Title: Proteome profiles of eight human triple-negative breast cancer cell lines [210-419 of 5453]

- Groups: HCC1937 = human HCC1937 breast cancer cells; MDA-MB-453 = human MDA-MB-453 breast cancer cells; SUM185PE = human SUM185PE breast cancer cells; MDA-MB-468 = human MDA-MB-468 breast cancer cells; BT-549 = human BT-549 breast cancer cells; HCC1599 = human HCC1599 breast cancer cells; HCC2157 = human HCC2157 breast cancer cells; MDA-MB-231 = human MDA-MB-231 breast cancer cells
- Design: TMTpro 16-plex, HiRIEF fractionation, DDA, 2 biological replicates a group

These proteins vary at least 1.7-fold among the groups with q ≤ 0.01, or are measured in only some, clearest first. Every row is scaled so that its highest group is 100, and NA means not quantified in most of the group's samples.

gene name	accession	name	HCC1937	MDA-MB-453	SUM185PE	MDA-MB-468	BT-549	HCC1599	HCC2157	MDA-MB-231
ALDH4A1	P30038	Delta-1-pyrroline-5-carboxylate dehydrogenase, mitochondrial	19	100	42	20	13	18	26	13
PLIN2	Q99541	Perilipin-2	19	16	16	18	67	100	87	25
RAB32	Q13637	Ras-related protein Rab-32	27	14	20	12	100	20	13	41
MMP1	P03956	Interstitial collagenase	16	17	16	15	14	16	14	100
SPARC	P09486	SPARC	20	16	15	16	33	15	100	15
RAB6B	Q9NRW1	Ras-related protein Rab-6B	22	16	20	39	23	100	64	18
TGM2	P21980	Protein-glutamine gamma-glutamyltransferase 2	31	12	12	11	19	12	11	100
LPL	P06858	Lipoprotein lipase	17	15	17	16	16	23	100	15
SLC39A14	Q15043	Metal cation symporter ZIP14	16	14	15	15	100	13	18	21
IFI16	Q16666	Gamma-interferon-inducible protein 16	16	12	13	12	28	13	12	100
AXL	P30530	Tyrosine-protein kinase receptor UFO	20	14	14	14	66	14	13	100
CHN2	P52757	Beta-chimaerin	13	14	100	12	11	14	14	14
TRIM29	Q14134	Tripartite motif-containing protein 29	100	12	13	45	12	38	22	12
ARMCX2	Q7L311	Armadillo repeat-containing X-linked protein 2	16	52	16	17	27	15	100	42
IL18	Q14116	Interleukin-18	100	18	36	70	17	17	15	35
EFEMP1	ENSP00000489183.1	EGF containing fibulin extracellular matrix protein 1	24	15	100	15	21	17	16	22
HSD17B11	ENSP00000423775.1	hydroxysteroid 17-beta dehydrogenase 11	16	15	17	15	26	14	15	100
PRSS23	O95084	Serine protease 23	24	32	12	17	31	13	15	100
BAIAP2L2	ENSP00000328876.7	BAR/IMD domain containing adaptor protein 2 like 2	26	20	19	16	100	14	60	19
SOSTDC1	Q6X4U4	Sclerostin domain-containing protein 1	16	18	15	16	15	100	23	15
FOXC1	Q12948	Forkhead box protein C1	12	12	15	37	41	100	32	23
DAB2	P98082	Disabled homolog 2	16	17	16	16	100	25	12	24
ARID3A	Q99856	AT-rich interactive domain-containing protein 3A	20	21	100	18	19	19	20	16
SRR	Q9GZT4	Serine racemase	37	26	48	29	100	15	21	42
MAP1B	P46821	Microtubule-associated protein 1B	12	9	100	11	17	13	9	42
ZBTB34	ENSP00000362551.2	zinc finger and BTB domain containing 34	23	24	100	23	28	27	13	19
GASK1B	Q6UWH4	Golgi-associated kinase 1B	24	100	16	13	33	13	13	11
NDFIP1	Q9BT67	NEDD4 family-interacting protein 1	18	17	16	16	100	20	27	20
C1QTNF5	Q9BXJ0	Complement C1q tumor necrosis factor-related protein 5	17	18	17	15	18	31	100	16
LOX	P28300	Protein-lysine 6-oxidase	15	14	14	13	100	15	21	41
DSG3	P32926	Desmoglein-3	38	17	16	17	15	100	18	16
ELAVL2	Q12926	ELAV-like protein 2	22	20	31	19	100	30	51	15
NOVA1	P51513	RNA-binding protein Nova-1	13	100	24	14	93	13	13	14
DGLUCY	ENSP00000428444.1	D-glutamate cyclase	28	37	100	17	18	12	39	40
LAMB3	Q13751	Laminin subunit beta-3	100	16	20	23	16	17	16	47
S100P	P25815	Protein S100-P	39	7	100	17	10	12	10	12
GPX3	P22352	Glutathione peroxidase 3	20	19	21	15	16	30	100	17
FERMT3	Q86UX7	Fermitin family homolog 3	13	17	14	17	19	28	100	17
NLRP2	Q9NX02	NACHT, LRR and PYD domains-containing protein 2	12	12	11	100	11	11	11	23
IFRD1	O00458	Interferon-related developmental regulator 1	24	13	100	26	33	26	29	22
ISYNA1	Q9NPH2	Inositol-3-phosphate synthase 1	20	100	48	47	29	17	19	15
EPHA2	P29317	Ephrin type-A receptor 2	25	12	21	14	100	12	14	47
GLRX	P35754	Glutaredoxin-1	14	12	100	14	11	11	24	20
LCN2	P80188	Neutrophil gelatinase-associated lipocalin	100	9	11	22	10	11	14	16
CRACR2A	Q9BSW2	EF-hand calcium-binding domain-containing protein 4B	28	16	100	19	20	16	17	32
PCBP3	ENSP00000383159.1	poly(rC) binding protein 3	19	14	12	12	100	20	17	57
COL14A1	Q05707	Collagen alpha-1(XIV) chain	15	13	100	15	15	25	16	14
KLF4	O43474	Krueppel-like factor 4	50	16	100	21	32	12	13	22
FLRT3	Q9NZU0	Leucine-rich repeat transmembrane protein FLRT3	19	12	100	18	17	14	10	16
SLC1A3	ENSP00000483657.1	solute carrier family 1 member 3	28	20	15	100	32	21	12	17
ALDH3B1	P43353	Aldehyde dehydrogenase family 3 member B1	100	14	20	17	15	15	14	25
NHSL2	Q5HYW2	NHS-like protein 2	31	22	100	14	13	16	14	14
MFGE8	Q08431	Lactadherin	17	18	17	18	18	48	100	18
DOK1	Q99704	Docking protein 1	24	19	14	15	12	31	24	100
ASAH1	ENSP00000427751.1	N-acylsphingosine amidohydrolase 1	25	29	100	24	12	17	21	22
PLEKHG4B	Q96PX9	Pleckstrin homology domain-containing family G member 4B	19	16	20	18	20	19	100	16
NRP2	O60462	Neuropilin-2	23	17	15	19	18	100	41	18
GSDME	O60443	Gasdermin-E	19	14	19	15	31	26	14	100
IDUA	P35475	Alpha-L-iduronidase	17	26	100	16	16	19	20	21
IQGAP2	Q13576	Ras GTPase-activating-like protein IQGAP2	16	100	89	18	18	22	26	18
GLYATL2	Q8WU03	Glycine N-acyltransferase-like protein 2	19	18	17	62	17	17	100	17
NRCAM	Q92823	Neuronal cell adhesion molecule	16	12	15	14	14	100	15	13
NFATC4	Q14934	Nuclear factor of activated T-cells, cytoplasmic 4	24	16	40	14	100	19	19	16
SEPTIN5	Q99719	Septin-5	23	37	33	16	24	72	100	16
GABRP	O00591	Gamma-aminobutyric acid receptor subunit pi	18	19	19	18	16	60	100	18
RHPN2	Q8IUC4	Rhophilin-2	19	17	19	24	15	100	31	16
SATB1	Q01826	DNA-binding protein SATB1	19	18	19	17	17	100	19	17
PLXND1	Q9Y4D7	Plexin-D1	12	22	100	13	9	14	14	20
DPF3	Q92784	Zinc finger protein DPF3	17	60	15	14	100	15	23	21
STMN3	Q9NZ72	Stathmin-3	23	15	16	13	100	15	16	18
SQOR	Q9Y6N5	Sulfide:quinone oxidoreductase, mitochondrial	39	100	20	40	17	20	26	30
PRSS33	ENSP00000460368.1	serine protease 33	15	15	15	15	13	17	100	14
BST1	ENSP00000423357.1	bone marrow stromal cell antigen 1	28	17	19	15	100	15	19	22
HNMT	P50135	Histamine N-methyltransferase	41	19	30	100	17	21	71	67
OAS2	ENSP00000505194.1	2'-5'-oligoadenylate synthetase 2	100	21	18	26	42	17	19	74
CD14	P08571	Monocyte differentiation antigen CD14	34	13	11	65	14	17	100	17
CDH10	Q9Y6N8	Cadherin-10	17	16	100	15	17	15	15	15
UAP1	ENSP00000356901.1	UDP-N-acetylglucosamine pyrophosphorylase 1	20	17	21	14	100	18	19	33
MLLT11	Q13015	Protein AF1q	19	100	14	13	39	13	13	14
IFNGR1	ENSP00000495103.1	interferon gamma receptor 1	20	16	16	32	100	21	19	19
CYP7B1	O75881	Cytochrome P450 7B1	21	5	6	17	8	10	100	8
CYGB	Q8WWM9	Cytoglobin	34	17	15	17	31	98	24	100
AKR7A3	O95154	Aldo-keto reductase family 7 member A3	16	100	17	17	14	21	33	15
PNMA2	Q9UL42	Paraneoplastic antigen Ma2	16	15	14	16	21	22	12	100
MTSS1	O43312	Protein MTSS 1	17	18	14	17	17	25	100	17
EFHD1	Q9BUP0	EF-hand domain-containing protein D1	16	19	22	26	15	43	100	16
MICAL2	O94851	[F-actin]-monooxygenase MICAL2	21	19	23	25	36	20	17	100
EN1	Q05925	Homeobox protein engrailed-1	16	14	15	15	19	100	36	15
NFIX	Q14938	Nuclear factor 1 X-type	42	35	15	34	62	100	65	28
IFT27	Q9BW83	Intraflagellar transport protein 27 homolog	72	100	87	73	15	15	24	47
IVL	P07476	Involucrin	26	12	100	64	11	13	11	16
CA8	P35219	Carbonic anhydrase-related protein	18	43	36	16	20	100	45	18
FABP5	Q01469	Fatty acid-binding protein 5	27	18	18	18	37	95	100	23
UGDH	O60701	UDP-glucose 6-dehydrogenase	20	31	100	16	35	25	22	25
CPVL	Q9H3G5	Probable serine carboxypeptidase CPVL	100	19	20	27	20	74	18	27
SYT1	ENSP00000391056.2	synaptotagmin 1	40	22	49	16	100	18	18	28
PEG3	ENSP00000496853.1	paternally expressed 3	23	20	20	19	20	100	19	17
RAC2	P15153	Ras-related C3 botulinum toxin substrate 2	29	14	11	67	12	16	23	100
SLK	Q9H2G2	STE20-like serine/threonine-protein kinase	19	13	31	24	100	13	12	93
TES	Q9UGI8	Testin	44	39	100	49	22	45	18	76
GDPD3	Q7L5L3	Lysophospholipase D GDPD3	100	17	88	22	15	18	16	16
AKR1C8	Q5T2L2	Aldo-keto reductase family 1 member C8	20	20	18	17	18	28	100	17
CPQ	Q9Y646	Carboxypeptidase Q	16	17	21	14	19	100	17	22
RPL22L1	ENSP00000419041.1	ribosomal protein L22 like 1	20	21	19	22	17	100	25	20
NOL4L	Q96MY1	Nucleolar protein 4-like	26	14	100	21	13	24	25	11
PTGS1	P23219	Prostaglandin G/H synthase 1	100	14	12	16	16	16	16	17
HOXC12	P31275	Homeobox protein Hox-C12	15	18	19	36	29	100	16	16
KIT	ENSP00000509704.1	KIT proto-oncogene, receptor tyrosine kinase	20	19	21	20	17	100	62	18
SOD2	P04179	Superoxide dismutase [Mn], mitochondrial	21	16	17	19	100	23	23	22
BICC1	Q9H694	Protein bicaudal C homolog 1	23	19	19	25	100	20	17	44
CPS1	P31327	Carbamoyl-phosphate synthase [ammonia], mitochondrial	20	100	16	16	16	17	19	27
ADGRL2	O95490	Adhesion G protein-coupled receptor L2	21	18	38	33	100	28	20	25
THBS3	ENSP00000444792.2	thrombospondin 3	17	13	100	15	40	19	21	15
CKB	P12277	Creatine kinase B-type	16	100	50	18	16	27	17	18
RTN1	Q16799	Reticulon-1	14	100	15	15	12	18	15	14
REEP6	Q96HR9	Receptor expression-enhancing protein 6	20	100	16	13	10	17	14	17
CARD9	Q9H257	Caspase recruitment domain-containing protein 9	21	18	100	21	17	26	22	17
EHD2	Q9NZN4	EH domain-containing protein 2	36	17	17	15	100	16	15	45
MMP14	P50281	Matrix metalloproteinase-14	26	16	18	16	100	16	35	36
PDE1C	Q14123	Dual specificity calcium/calmodulin-dependent 3',5'-cyclic nucleotide phosphodiesterase 1C	27	17	19	16	100	17	15	18
RAB34	Q9BZG1	Ras-related protein Rab-34	26	16	14	19	52	15	14	100
COBL	ENSP00000401204.1	cordon-bleu WH2 repeat protein	24	21	39	17	18	100	36	19
HOXC8	P31273	Homeobox protein Hox-C8	16	18	23	13	100	17	30	14
ZCCHC3	Q9NUD5	Zinc finger CCHC domain-containing protein 3	39	26	100	22	23	34	18	23
RTKN	Q9BST9	Rhotekin	43	43	46	50	19	78	100	26
CKAP4	Q07065	Cytoskeleton-associated protein 4	23	25	100	23	36	23	16	47
CA2	P00918	Carbonic anhydrase 2	100	20	15	14	13	39	59	13
COL5A1	P20908	Collagen alpha-1(V) chain	22	17	17	15	100	16	17	23
TENT5A	Q96IP4	Terminal nucleotidyltransferase 5A	19	23	18	14	100	18	20	19
TP53	P04637	Cellular tumor antigen p53	28	22	23	100	96	20	78	75
MUCL1	ENSP00000449369.1	mucin like 1	20	20	20	19	22	13	100	16
ALDH6A1	Q02252	Methylmalonate-semialdehyde/malonate-semialdehyde dehydrogenase [acylating], mitochondrial	28	100	38	26	18	24	26	37
IFIT2	ENSP00000506258.1	interferon induced protein with tetratricopeptide repeats 2	87	19	18	21	25	19	15	100
CTH	P32929	Cystathionine gamma-lyase	21	25	22	31	18	22	28	100
CRIP1	P50238	Cysteine-rich protein 1	16	100	21	17	19	13	51	16
DLX1	P56177	Homeobox protein DLX-1	20	23	22	19	20	100	30	14
GAS6	Q14393	Growth arrest-specific protein 6	33	18	19	21	100	22	17	75
ALPG	P10696	Alkaline phosphatase, germ cell type	100	13	15	20	16	14	15	18
COL12A1	ENSP00000421216.1	collagen type XII alpha 1 chain	22	18	19	18	100	18	41	31
SRSF5	Q13243	Serine/arginine-rich splicing factor 5	29	29	23	19	17	35	100	15
APBB1IP	Q7Z5R6	Amyloid beta A4 precursor protein-binding family B member 1-interacting protein	18	12	17	17	20	19	11	100
STEAP1	Q9UHE8	STEAP1 protein	29	18	25	15	19	17	19	100
PRKAR1B	P31321	cAMP-dependent protein kinase type I-beta regulatory subunit	66	52	20	100	56	28	63	36
PGBD5	Q8N414	PiggyBac transposable element-derived protein 5	22	19	18	28	18	100	29	16
PHYHD1	Q5SRE7	Phytanoyl-CoA dioxygenase domain-containing protein 1	14	15	15	16	14	16	15	100
LAMC1	P11047	Laminin subunit gamma-1	39	17	20	19	100	25	31	34
INSIG2	Q9Y5U4	Insulin-induced gene 2 protein	31	100	17	53	20	35	7	43
GFPT2	O94808	Glutamine--fructose-6-phosphate aminotransferase [isomerizing] 2	27	14	14	14	100	14	15	23
DPYSL3	Q14195	Dihydropyrimidinase-related protein 3	20	20	31	20	28	75	100	21
SLC27A6	Q9Y2P4	Long-chain fatty acid transport protein 6	19	17	20	20	20	29	100	18
RAB27B	O00194	Ras-related protein Rab-27B	30	89	43	48	100	17	18	25
S100A3	P33764	Protein S100-A3	25	16	13	48	14	25	13	100
CREB3L4	Q8TEY5	Cyclic AMP-responsive element-binding protein 3-like protein 4	19	100	31	26	15	31	41	16
VTCN1	Q7Z7D3	V-set domain-containing T-cell activation inhibitor 1	26	16	19	69	14	28	100	14
MAOA	P21397	Amine oxidase [flavin-containing] A	21	19	19	19	19	18	18	100
CSPG4	Q6UVK1	Chondroitin sulfate proteoglycan 4	100	22	21	19	31	20	20	25
ME1	P48163	NADP-dependent malic enzyme	100	18	18	62	33	29	50	44
KHK	P50053	Ketohexokinase	29	100	37	45	16	24	43	32
SPART	Q8N0X7	Spartin	23	20	35	19	100	55	41	61
FKBP10	Q96AY3	Peptidyl-prolyl cis-trans isomerase FKBP10	77	33	22	20	100	19	71	19
CPM	P14384	Carboxypeptidase M	30	19	20	30	100	25	20	30
IFIT1	P09914	Antiviral innate immune response effector IFIT1	89	24	20	24	33	20	18	100
MX1	P20591	Interferon-induced GTP-binding protein Mx1	100	15	15	24	33	26	15	18
PALM	O75781	Paralemmin-1	29	11	20	12	100	27	12	15
CLN5	ENSP00000490937.1	CLN5 intracellular trafficking protein	30	29	100	21	20	28	24	22
SNPH	O15079	Syntaphilin	27	100	89	33	19	17	25	24
TRAM2	Q15035	Translocating chain-associated membrane protein 2	17	19	20	20	42	13	20	100
ARRDC3	Q96B67	Arrestin domain-containing protein 3	18	19	20	18	100	19	20	19
RASSF5	ENSP00000474142.1	Ras association domain family member 5	100	20	15	50	13	20	14	37
BCAM	P50895	Basal cell adhesion molecule	62	67	100	33	22	19	20	26
TXNIP	Q9H3M7	Thioredoxin-interacting protein	25	30	65	12	24	69	43	100
MXRA7	P84157	Matrix-remodeling-associated protein 7	30	11	11	13	47	19	15	100
MZB1	Q8WU39	Marginal zone B- and B1-cell-specific protein	17	100	22	19	20	20	20	17
CAB39L	Q9H9S4	Calcium-binding protein 39-like	19	65	100	21	18	21	19	22
PYGL	P06737	Glycogen phosphorylase, liver form	30	18	23	21	71	23	51	100
ANXA3	P12429	Annexin A3	100	21	38	71	19	41	20	60
PLAAT3	ENSP00000492682.1	phospholipase A and acyltransferase 3	45	21	27	91	21	22	18	100
FGD3	Q5JSP0	FYVE, RhoGEF and PH domain-containing protein 3	100	20	21	50	19	22	27	22
DES	P17661	Desmin	21	20	17	18	100	21	47	86
ADAM9	ENSP00000503648.1	ADAM metallopeptidase domain 9	34	19	33	30	100	29	24	41
LCOR	ENSP00000502316.1	ligand dependent nuclear receptor corepressor	24	21	100	25	19	30	21	27
ALDOC	P09972	Fructose-bisphosphate aldolase C	31	20	35	19	30	38	100	23
TESC	Q96BS2	Calcineurin B homologous protein 3	21	19	100	20	21	21	21	22
STEAP3	Q658P3	Metalloreductase STEAP3	24	21	17	38	31	36	100	31
CDH11	P55287	Cadherin-11	35	19	21	18	100	19	20	37
CASP10	Q92851	Caspase-10	37	20	17	100	20	19	18	39
SEC11C	Q9BY50	Signal peptidase complex catalytic subunit SEC11C	38	100	41	34	22	20	53	40
QPRT	Q15274	Nicotinate-nucleotide pyrophosphorylase [carboxylating]	21	24	53	88	27	100	51	25
GATA3	P23771	Trans-acting T-cell-specific transcription factor GATA-3	30	100	55	23	21	17	19	18
HOMER2	Q9NSB8	Homer protein homolog 2	44	17	45	64	28	100	29	27
NEIL1	Q96FI4	Endonuclease 8-like 1	40	87	85	33	18	100	62	25
PLPP3	O14495	Phospholipid phosphatase 3	16	16	20	69	100	17	27	33
ANKRD2	ENSP00000403114.1	ankyrin repeat domain 2	100	18	19	28	21	19	20	20
VANGL2	Q9ULK5	Vang-like protein 2	52	21	23	25	17	100	81	24
PRKCA	P17252	Protein kinase C alpha type	29	17	17	22	69	27	23	100
IRX2	Q9BZI1	Iroquois-class homeodomain protein IRX-2	41	14	100	31	11	20	30	11
MTARC1	ENSP00000385327.2	mitochondrial amidoxime reducing component 1	52	45	53	70	16	27	100	33
SERPINB1	P30740	Leukocyte elastase inhibitor	38	27	20	73	17	20	18	100
SPOCK2	Q92563	Testican-2	100	12	12	13	13	12	13	15
GPT2	Q8TD30	Alanine aminotransferase 2	40	22	100	49	24	24	65	21
IRF9	Q00978	Interferon regulatory factor 9	100	30	20	14	28	13	15	18
TUBB3	Q13509	Tubulin beta-3 chain	37	21	77	24	100	28	54	26
RBMS2	Q15434	RNA-binding motif, single-stranded-interacting protein 2	56	12	30	19	25	22	17	100
ZFHX4	ENSP00000430848.1	zinc finger homeobox 4	21	19	20	20	38	100	18	26
FOLR1	P15328	Folate receptor alpha	19	11	100	9	8	66	9	35
CD274	Q9NZQ7	Programmed cell death 1 ligand 1	30	18	19	19	40	17	16	100
AASS	Q9UDR5	Alpha-aminoadipic semialdehyde synthase, mitochondrial	19	31	60	17	21	18	21	100
GUCY1A1	Q02108	Guanylate cyclase soluble subunit alpha-1	15	56	21	28	13	100	22	16
HECW2	Q9P2P5	E3 ubiquitin-protein ligase HECW2	16	14	19	100	20	28	18	26
HLA-C	P10321	HLA class I histocompatibility antigen, C alpha chain	21	24	18	98	20	21	63	100